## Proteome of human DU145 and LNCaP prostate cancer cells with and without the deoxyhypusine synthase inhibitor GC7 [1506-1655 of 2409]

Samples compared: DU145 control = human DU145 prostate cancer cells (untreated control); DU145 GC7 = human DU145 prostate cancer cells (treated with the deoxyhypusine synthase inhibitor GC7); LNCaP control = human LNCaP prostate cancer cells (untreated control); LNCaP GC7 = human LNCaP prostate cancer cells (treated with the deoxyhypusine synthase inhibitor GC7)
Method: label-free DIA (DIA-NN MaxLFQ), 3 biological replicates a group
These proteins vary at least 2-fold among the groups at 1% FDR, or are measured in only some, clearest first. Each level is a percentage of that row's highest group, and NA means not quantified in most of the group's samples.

PIK3R1 Phosphatidylinositol 3-kinase regulatory subunit alpha  DU145 control = 36, DU145 GC7 = 42, LNCaP control = 100, LNCaP GC7 = 94
ABRAXAS2 BRISC complex subunit Abraxas 2  DU145 control = 98, DU145 GC7 = 100, LNCaP control = 43, LNCaP GC7 = 46
UBE3C Ubiquitin-protein ligase E3C  DU145 control = 46, DU145 GC7 = 52, LNCaP control = 95, LNCaP GC7 = 100
SDF2 Stromal cell-derived factor 2  DU145 control = 100, DU145 GC7 = 97, LNCaP control = 37, LNCaP GC7 = 41
ALDOC Fructose-bisphosphate aldolase C  DU145 control = 100, DU145 GC7 = 75, LNCaP control = 31, LNCaP GC7 = 33
VCL Vinculin  DU145 control = 100, DU145 GC7 = 99, LNCaP control = 49, LNCaP GC7 = 48
COPS8 COP9 signalosome complex subunit 8  DU145 control = 49, DU145 GC7 = 47, LNCaP control = 100, LNCaP GC7 = 99
HEXB Beta-hexosaminidase subunit beta  DU145 control = 46, DU145 GC7 = 49, LNCaP control = 92, LNCaP GC7 = 100
VAPA Vesicle-associated membrane protein-associated protein A  DU145 control = 87, DU145 GC7 = 100, LNCaP control = 45, LNCaP GC7 = 51
NVL Nuclear valosin-containing protein-like  DU145 control = 47, DU145 GC7 = 51, LNCaP control = 100, LNCaP GC7 = 100
SLC27A4 Long-chain fatty acid transport protein 4  DU145 control = 90, DU145 GC7 = 100, LNCaP control = 52, LNCaP GC7 = 49
NAA25 N-alpha-acetyltransferase 25, NatB auxiliary subunit  DU145 control = 94, DU145 GC7 = 100, LNCaP control = 49, LNCaP GC7 = 49
MRPS31 Small ribosomal subunit protein mS31  DU145 control = 89, DU145 GC7 = NA, LNCaP control = 100, LNCaP GC7 = 28
GGPS1 Geranylgeranyl pyrophosphate synthase  DU145 control = 80, DU145 GC7 = 100, LNCaP control = 43, LNCaP GC7 = 50
HECTD4 Probable E3 ubiquitin-protein ligase HECTD4  DU145 control = 42, DU145 GC7 = 30, LNCaP control = 100, LNCaP GC7 = 97
KIFC1 Kinesin-like protein KIFC1  DU145 control = 100, DU145 GC7 = 66, LNCaP control = 35, LNCaP GC7 = 34
CLIC4 Chloride intracellular channel protein 4  DU145 control = 78, DU145 GC7 = 100, LNCaP control = 47, LNCaP GC7 = 48
MTDH Protein LYRIC  DU145 control = 42, DU145 GC7 = 47, LNCaP control = 100, LNCaP GC7 = 98
MACF1 Microtubule-actin cross-linking factor 1, isoforms 1/2/3/4/5  DU145 control = 85, DU145 GC7 = 100, LNCaP control = 42, LNCaP GC7 = 44
EIF6 Eukaryotic translation initiation factor 6  DU145 control = 97, DU145 GC7 = 100, LNCaP control = 46, LNCaP GC7 = 48
LIN54 Protein lin-54 homolog  DU145 control = 27, DU145 GC7 = 21, LNCaP control = 100, LNCaP GC7 = 93
NSF Vesicle-fusing ATPase  DU145 control = 50, DU145 GC7 = 53, LNCaP control = 97, LNCaP GC7 = 100
DERA Deoxyribose-phosphate aldolase  DU145 control = 85, DU145 GC7 = 100, LNCaP control = 50, LNCaP GC7 = 46
ATRN Attractin  DU145 control = 43, DU145 GC7 = 27, LNCaP control = 100, LNCaP GC7 = 92
UBE2H Ubiquitin-conjugating enzyme E2 H  DU145 control = 91, DU145 GC7 = 100, LNCaP control = 41, LNCaP GC7 = 41
RPRD1A Regulation of nuclear pre-mRNA domain-containing protein 1A  DU145 control = 100, DU145 GC7 = 87, LNCaP control = 52, LNCaP GC7 = 46
WDR46 WD repeat-containing protein 46  DU145 control = 67, DU145 GC7 = 100, LNCaP control = 31, LNCaP GC7 = 36
TREX1 Three-prime repair exonuclease 1  DU145 control = 34, DU145 GC7 = 16, LNCaP control = 100, LNCaP GC7 = 94
MRPL23 Large ribosomal subunit protein uL23m  DU145 control = 27, DU145 GC7 = NA, LNCaP control = 100, LNCaP GC7 = 25
RRP1B Ribosomal RNA processing protein 1 homolog B  DU145 control = 89, DU145 GC7 = 100, LNCaP control = 45, LNCaP GC7 = 46
MGMT Methylated-DNA--protein-cysteine methyltransferase  DU145 control = 100, DU145 GC7 = 96, LNCaP control = 45, LNCaP GC7 = 48
ICA1 Islet cell autoantigen 1  DU145 control = 30, DU145 GC7 = 37, LNCaP control = 100, LNCaP GC7 = 98
MACO1 Macoilin  DU145 control = 52, DU145 GC7 = 35, LNCaP control = 99, LNCaP GC7 = 100
FAM114A2 Protein FAM114A2  DU145 control = 46, DU145 GC7 = 59, LNCaP control = 100, LNCaP GC7 = 98
INPP5K Inositol polyphosphate 5-phosphatase K  DU145 control = 87, DU145 GC7 = 100, LNCaP control = 35, LNCaP GC7 = 35
NDUFA9 NADH dehydrogenase [ubiquinone] 1 alpha subcomplex subunit 9, mitochondrial  DU145 control = 53, DU145 GC7 = 38, LNCaP control = 100, LNCaP GC7 = 80
NUP210 Nuclear pore membrane glycoprotein 210  DU145 control = 45, DU145 GC7 = 52, LNCaP control = 94, LNCaP GC7 = 100
GPATCH11 G patch domain-containing protein 11  DU145 control = 100, DU145 GC7 = 82, LNCaP control = 36, LNCaP GC7 = 37
CDC42BPG Serine/threonine-protein kinase MRCK gamma  DU145 control = 33, DU145 GC7 = NA, LNCaP control = 100, LNCaP GC7 = 98
PRPF4 U4/U6 small nuclear ribonucleoprotein Prp4  DU145 control = 100, DU145 GC7 = 93, LNCaP control = 50, LNCaP GC7 = 50
SSRP1 FACT complex subunit SSRP1  DU145 control = 93, DU145 GC7 = 100, LNCaP control = 49, LNCaP GC7 = 48
HLCS Biotin--protein ligase  DU145 control = 98, DU145 GC7 = 100, LNCaP control = 49, LNCaP GC7 = 52
SARS1 Serine--tRNA ligase, cytoplasmic  DU145 control = 46, DU145 GC7 = 66, LNCaP control = 89, LNCaP GC7 = 100
CCDC43 Coiled-coil domain-containing protein 43  DU145 control = 100, DU145 GC7 = 72, LNCaP control = 38, LNCaP GC7 = 33
AGRN Agrin  DU145 control = 87, DU145 GC7 = 100, LNCaP control = 44, LNCaP GC7 = 47
CRAT Carnitine O-acetyltransferase  DU145 control = 100, DU145 GC7 = 56, LNCaP control = 50, LNCaP GC7 = 36
ATP5F1EP2 ATP synthase subunit epsilon-like protein, mitochondrial  DU145 control = 59, DU145 GC7 = 40, LNCaP control = 100, LNCaP GC7 = 98
SDAD1 Protein SDA1 homolog  DU145 control = 49, DU145 GC7 = 53, LNCaP control = 94, LNCaP GC7 = 100
SDF4 45 kDa calcium-binding protein  DU145 control = 48, DU145 GC7 = 46, LNCaP control = 87, LNCaP GC7 = 100
MLLT1 Protein ENL  DU145 control = 47, DU145 GC7 = 34, LNCaP control = 100, LNCaP GC7 = 97
NAF1 H/ACA ribonucleoprotein complex non-core subunit NAF1  DU145 control = 24, DU145 GC7 = 31, LNCaP control = 100, LNCaP GC7 = 82
ACSF3 Malonate--CoA ligase ACSF3, mitochondrial  DU145 control = 36, DU145 GC7 = 31, LNCaP control = 100, LNCaP GC7 = 93
SLC30A6 Zinc transporter 6  DU145 control = 37, DU145 GC7 = 34, LNCaP control = 100, LNCaP GC7 = 84
MBOAT7 Membrane-bound acylglycerophosphatidylinositol O-acyltransferase MBOAT7  DU145 control = 48, DU145 GC7 = 52, LNCaP control = 100, LNCaP GC7 = 99
PRKAB2 5'-AMP-activated protein kinase subunit beta-2  DU145 control = 100, DU145 GC7 = 98, LNCaP control = 38, LNCaP GC7 = 34
GLA Alpha-galactosidase A  DU145 control = 49, DU145 GC7 = 41, LNCaP control = 100, LNCaP GC7 = 96
TLCD1 TLC domain-containing protein 1  DU145 control = 20, DU145 GC7 = 48, LNCaP control = 89, LNCaP GC7 = 100
ZNF668 Zinc finger protein 668  DU145 control = 88, DU145 GC7 = 100, LNCaP control = 52, LNCaP GC7 = 25
PCYT1A Choline-phosphate cytidylyltransferase A  DU145 control = 98, DU145 GC7 = 100, LNCaP control = 46, LNCaP GC7 = 54
FTH1 Ferritin heavy chain  DU145 control = 34, DU145 GC7 = 46, LNCaP control = 61, LNCaP GC7 = 100
RAB11B Ras-related protein Rab-11B  DU145 control = 98, DU145 GC7 = 100, LNCaP control = 55, LNCaP GC7 = 49
SMIM11 Small integral membrane protein 11  DU145 control = 54, DU145 GC7 = 100, LNCaP control = 28, LNCaP GC7 = 27
AARSD1 Alanyl-tRNA editing protein Aarsd1  DU145 control = 53, DU145 GC7 = 48, LNCaP control = 100, LNCaP GC7 = 100
KDM2A Lysine-specific demethylase 2A  DU145 control = 100, DU145 GC7 = 70, LNCaP control = 52, LNCaP GC7 = 45
SIRT5 NAD-dependent protein deacylase sirtuin-5, mitochondrial  DU145 control = 44, DU145 GC7 = 44, LNCaP control = 100, LNCaP GC7 = 97
CBX4 E3 SUMO-protein ligase CBX4  DU145 control = 40, DU145 GC7 = 42, LNCaP control = 74, LNCaP GC7 = 100
TRIM65 E3 ubiquitin-protein ligase TRIM65  DU145 control = 94, DU145 GC7 = 100, LNCaP control = 51, LNCaP GC7 = 47
FAM8A1 Protein FAM8A1  DU145 control = 49, DU145 GC7 = 34, LNCaP control = 100, LNCaP GC7 = 98
MOB1B/MOB1A MOB kinase activator 1B  DU145 control = 100, DU145 GC7 = 85, LNCaP control = 45, LNCaP GC7 = 47
UBE2C Ubiquitin-conjugating enzyme E2 C  DU145 control = 100, DU145 GC7 = 52, LNCaP control = 33, LNCaP GC7 = 27
NIPSNAP2 Protein NipSnap homolog 2  DU145 control = 49, DU145 GC7 = 43, LNCaP control = 94, LNCaP GC7 = 100
SMTN Smoothelin  DU145 control = 100, DU145 GC7 = 50, LNCaP control = 42, LNCaP GC7 = 34
GDAP2 Ganglioside-induced differentiation-associated protein 2  DU145 control = 65, DU145 GC7 = 36, LNCaP control = 100, LNCaP GC7 = 94
MTMR1 Phosphatidylinositol-3-phosphate phosphatase MTMR1  DU145 control = 44, DU145 GC7 = 41, LNCaP control = 100, LNCaP GC7 = 96
LSM1 U6 snRNA-associated Sm-like protein LSm1  DU145 control = 100, DU145 GC7 = 91, LNCaP control = 38, LNCaP GC7 = 41
PASK PAS domain-containing serine/threonine-protein kinase  DU145 control = 30, DU145 GC7 = NA, LNCaP control = 100, LNCaP GC7 = 83
MRPL20 Large ribosomal subunit protein bL20m  DU145 control = 31, DU145 GC7 = NA, LNCaP control = 100, LNCaP GC7 = 46
NUMA1 Nuclear mitotic apparatus protein 1  DU145 control = 44, DU145 GC7 = 48, LNCaP control = 100, LNCaP GC7 = 98
DICER1 Endoribonuclease Dicer  DU145 control = 99, DU145 GC7 = 100, LNCaP control = 45, LNCaP GC7 = 41
PTRH1 Peptidyl-tRNA hydrolase  DU145 control = 28, DU145 GC7 = NA, LNCaP control = 100, LNCaP GC7 = 78
AKTIP AKT-interacting protein  DU145 control = 41, DU145 GC7 = 32, LNCaP control = 100, LNCaP GC7 = 97
UBR1 E3 ubiquitin-protein ligase UBR1  DU145 control = 92, DU145 GC7 = 100, LNCaP control = 52, LNCaP GC7 = 46
DIS3 Exosome complex exonuclease RRP44  DU145 control = 91, DU145 GC7 = 100, LNCaP control = 49, LNCaP GC7 = 50
MRPL9 Large ribosomal subunit protein bL9m  DU145 control = 45, DU145 GC7 = NA, LNCaP control = 100, LNCaP GC7 = 20
ABHD12 Lysophosphatidylserine lipase ABHD12  DU145 control = 41, DU145 GC7 = 50, LNCaP control = 94, LNCaP GC7 = 100
MCCC1 Methylcrotonoyl-CoA carboxylase subunit alpha, mitochondrial  DU145 control = 67, DU145 GC7 = 40, LNCaP control = 100, LNCaP GC7 = 33
ZNF687 Zinc finger protein 687  DU145 control = 100, DU145 GC7 = 100, LNCaP control = 35, LNCaP GC7 = 38
PRKAR1A cAMP-dependent protein kinase type I-alpha regulatory subunit  DU145 control = 100, DU145 GC7 = 100, LNCaP control = 54, LNCaP GC7 = 48
PCM1 Pericentriolar material 1 protein  DU145 control = 99, DU145 GC7 = 100, LNCaP control = 45, LNCaP GC7 = 46
CDC20 Cell division cycle protein 20 homolog  DU145 control = 100, DU145 GC7 = 56, LNCaP control = 39, LNCaP GC7 = 35
YBX3 Y-box-binding protein 3  DU145 control = 49, DU145 GC7 = 59, LNCaP control = 96, LNCaP GC7 = 100
TOP2A DNA topoisomerase 2-alpha  DU145 control = 100, DU145 GC7 = 98, LNCaP control = 38, LNCaP GC7 = 32
CASZ1 Zinc finger protein castor homolog 1  DU145 control = 44, DU145 GC7 = 30, LNCaP control = 100, LNCaP GC7 = 84
TELO2 Telomere length regulation protein TEL2 homolog  DU145 control = 100, DU145 GC7 = 86, LNCaP control = 58, LNCaP GC7 = 43
ALDH5A1 Succinate-semialdehyde dehydrogenase, mitochondrial  DU145 control = 100, DU145 GC7 = 73, LNCaP control = 44, LNCaP GC7 = 40
SFXN4 Sideroflexin-4  DU145 control = 35, DU145 GC7 = 46, LNCaP control = 98, LNCaP GC7 = 100
XPR1 Solute carrier family 53 member 1  DU145 control = 100, DU145 GC7 = 93, LNCaP control = 43, LNCaP GC7 = 38
EIF2B5 Translation initiation factor eIF2B subunit epsilon  DU145 control = 50, DU145 GC7 = 57, LNCaP control = 100, LNCaP GC7 = 99
GLG1 Golgi apparatus protein 1  DU145 control = 87, DU145 GC7 = 100, LNCaP control = 49, LNCaP GC7 = 52
GABARAP Gamma-aminobutyric acid receptor-associated protein  DU145 control = 43, DU145 GC7 = 25, LNCaP control = 100, LNCaP GC7 = 86
SDSL Serine dehydratase-like  DU145 control = 46, DU145 GC7 = 52, LNCaP control = 100, LNCaP GC7 = 99
MT-ND2 NADH-ubiquinone oxidoreductase chain 2  DU145 control = 30, DU145 GC7 = 18, LNCaP control = 100, LNCaP GC7 = 55
KIAA0319L Dyslexia-associated protein KIAA0319-like protein  DU145 control = 47, DU145 GC7 = 34, LNCaP control = 100, LNCaP GC7 = 98
NDUFB5 NADH dehydrogenase [ubiquinone] 1 beta subcomplex subunit 5, mitochondrial  DU145 control = 36, DU145 GC7 = 38, LNCaP control = 100, LNCaP GC7 = 78
ATR Serine/threonine-protein kinase ATR  DU145 control = 100, DU145 GC7 = 94, LNCaP control = 51, LNCaP GC7 = 37
NAA35 N-alpha-acetyltransferase 35, NatC auxiliary subunit  DU145 control = 91, DU145 GC7 = 100, LNCaP control = 46, LNCaP GC7 = 49
PKP4 Plakophilin-4  DU145 control = 42, DU145 GC7 = 41, LNCaP control = 98, LNCaP GC7 = 100
PAWR PRKC apoptosis WT1 regulator protein  DU145 control = 82, DU145 GC7 = 100, LNCaP control = 47, LNCaP GC7 = 51
IRF2BPL Probable E3 ubiquitin-protein ligase IRF2BPL  DU145 control = 48, DU145 GC7 = 53, LNCaP control = 96, LNCaP GC7 = 100
CBX8 Chromobox protein homolog 8  DU145 control = 39, DU145 GC7 = 40, LNCaP control = 100, LNCaP GC7 = 97
ACOT1 Acyl-coenzyme A thioesterase 1  DU145 control = 64, DU145 GC7 = 45, LNCaP control = 100, LNCaP GC7 = 85
PPP6R2 Serine/threonine-protein phosphatase 6 regulatory subunit 2  DU145 control = 48, DU145 GC7 = 43, LNCaP control = 98, LNCaP GC7 = 100
HMBS Porphobilinogen deaminase  DU145 control = 50, DU145 GC7 = 59, LNCaP control = 100, LNCaP GC7 = 100
OGFR Opioid growth factor receptor  DU145 control = 88, DU145 GC7 = 100, LNCaP control = 45, LNCaP GC7 = 46
WDR91 WD repeat-containing protein 91  DU145 control = 35, DU145 GC7 = 39, LNCaP control = 89, LNCaP GC7 = 100
NDUFAF5 Arginine-hydroxylase NDUFAF5, mitochondrial  DU145 control = 24, DU145 GC7 = 30, LNCaP control = 100, LNCaP GC7 = 96
TAF2 Transcription initiation factor TFIID subunit 2  DU145 control = 100, DU145 GC7 = 86, LNCaP control = 34, LNCaP GC7 = 31
HINT3 Adenosine 5'-monophosphoramidase HINT3  DU145 control = 45, DU145 GC7 = 41, LNCaP control = 98, LNCaP GC7 = 100
C1orf122 Uncharacterized protein C1orf122  DU145 control = 29, DU145 GC7 = 32, LNCaP control = 94, LNCaP GC7 = 100
SCAF4 SR-related and CTD-associated factor 4  DU145 control = 96, DU145 GC7 = 100, LNCaP control = 39, LNCaP GC7 = 42
ARL6 ADP-ribosylation factor-like protein 6  DU145 control = 31, DU145 GC7 = 35, LNCaP control = 72, LNCaP GC7 = 100
DOCK9 Dedicator of cytokinesis protein 9  DU145 control = 90, DU145 GC7 = 100, LNCaP control = 55, LNCaP GC7 = 43
SPTLC2 Serine palmitoyltransferase 2  DU145 control = 97, DU145 GC7 = 100, LNCaP control = 54, LNCaP GC7 = 42
UCKL1 Uridine-cytidine kinase-like 1  DU145 control = 49, DU145 GC7 = 40, LNCaP control = 98, LNCaP GC7 = 100
APP Amyloid-beta precursor protein  DU145 control = 97, DU145 GC7 = 100, LNCaP control = 45, LNCaP GC7 = 45
BPHL Serine hydrolase BPHL  DU145 control = 42, DU145 GC7 = 51, LNCaP control = 92, LNCaP GC7 = 100
C2CD2L Phospholipid transfer protein C2CD2L  DU145 control = 39, DU145 GC7 = 48, LNCaP control = 100, LNCaP GC7 = 97
L2HGDH L-2-hydroxyglutarate dehydrogenase, mitochondrial  DU145 control = 100, DU145 GC7 = 82, LNCaP control = 47, LNCaP GC7 = 46
MRPS28 Small ribosomal subunit protein bS1m  DU145 control = 87, DU145 GC7 = 32, LNCaP control = 100, LNCaP GC7 = 59
RIPK2 Receptor-interacting serine/threonine-protein kinase 2  DU145 control = 100, DU145 GC7 = 96, LNCaP control = 40, LNCaP GC7 = 41
ERG28 Ergosterol biosynthetic protein 28 homolog  DU145 control = 86, DU145 GC7 = 100, LNCaP control = 47, LNCaP GC7 = 50
TEAD1 Transcriptional enhancer factor TEF-1  DU145 control = 95, DU145 GC7 = 100, LNCaP control = 35, LNCaP GC7 = 49
RMDN3 Regulator of microtubule dynamics protein 3  DU145 control = 46, DU145 GC7 = 54, LNCaP control = 92, LNCaP GC7 = 100
SEC16A Protein transport protein Sec16A  DU145 control = 47, DU145 GC7 = 54, LNCaP control = 100, LNCaP GC7 = 99
VPS4A Vacuolar protein sorting-associated protein 4A  DU145 control = 52, DU145 GC7 = 50, LNCaP control = 100, LNCaP GC7 = 94
CLTB Clathrin light chain B  DU145 control = 43, DU145 GC7 = 34, LNCaP control = 84, LNCaP GC7 = 100
PANK2 Pantothenate kinase 2, mitochondrial  DU145 control = 42, DU145 GC7 = 40, LNCaP control = 100, LNCaP GC7 = 94
TRIM3 Tripartite motif-containing protein 3  DU145 control = 41, DU145 GC7 = 41, LNCaP control = 100, LNCaP GC7 = 96
LMBR1 Limb region 1 protein homolog  DU145 control = 93, DU145 GC7 = 100, LNCaP control = 34, LNCaP GC7 = 29
NDUFA7 NADH dehydrogenase [ubiquinone] 1 alpha subcomplex subunit 7  DU145 control = 39, DU145 GC7 = 34, LNCaP control = 100, LNCaP GC7 = 62
QRSL1 Glutamyl-tRNA(Gln) amidotransferase subunit A, mitochondrial  DU145 control = 80, DU145 GC7 = 30, LNCaP control = 100, LNCaP GC7 = 81
MGME1 Mitochondrial genome maintenance exonuclease 1  DU145 control = 100, DU145 GC7 = 27, LNCaP control = 96, LNCaP GC7 = 57
NDUFAF7 Protein arginine methyltransferase NDUFAF7, mitochondrial  DU145 control = 100, DU145 GC7 = 34, LNCaP control = 64, LNCaP GC7 = 30
SORBS3 Vinexin  DU145 control = 100, DU145 GC7 = 100, LNCaP control = 26, LNCaP GC7 = 27
EEF1AKMT4/EEF1AKMT4-ECE2 EEF1A lysine methyltransferase 4  DU145 control = 46, DU145 GC7 = 30, LNCaP control = 100, LNCaP GC7 = 80
AARS2 Alanine--tRNA ligase, mitochondrial  DU145 control = 100, DU145 GC7 = 33, LNCaP control = 61, LNCaP GC7 = 35
LRP10 Low-density lipoprotein receptor-related protein 10  DU145 control = 100, DU145 GC7 = 80, LNCaP control = 41, LNCaP GC7 = 31
FAM177A1 Protein FAM177A1  DU145 control = 100, DU145 GC7 = 89, LNCaP control = 41, LNCaP GC7 = 49
DCAKD Dephospho-CoA kinase domain-containing protein  DU145 control = 40, DU145 GC7 = 49, LNCaP control = 100, LNCaP GC7 = 95
CGN Cingulin  DU145 control = 100, DU145 GC7 = 90, LNCaP control = 42, LNCaP GC7 = 41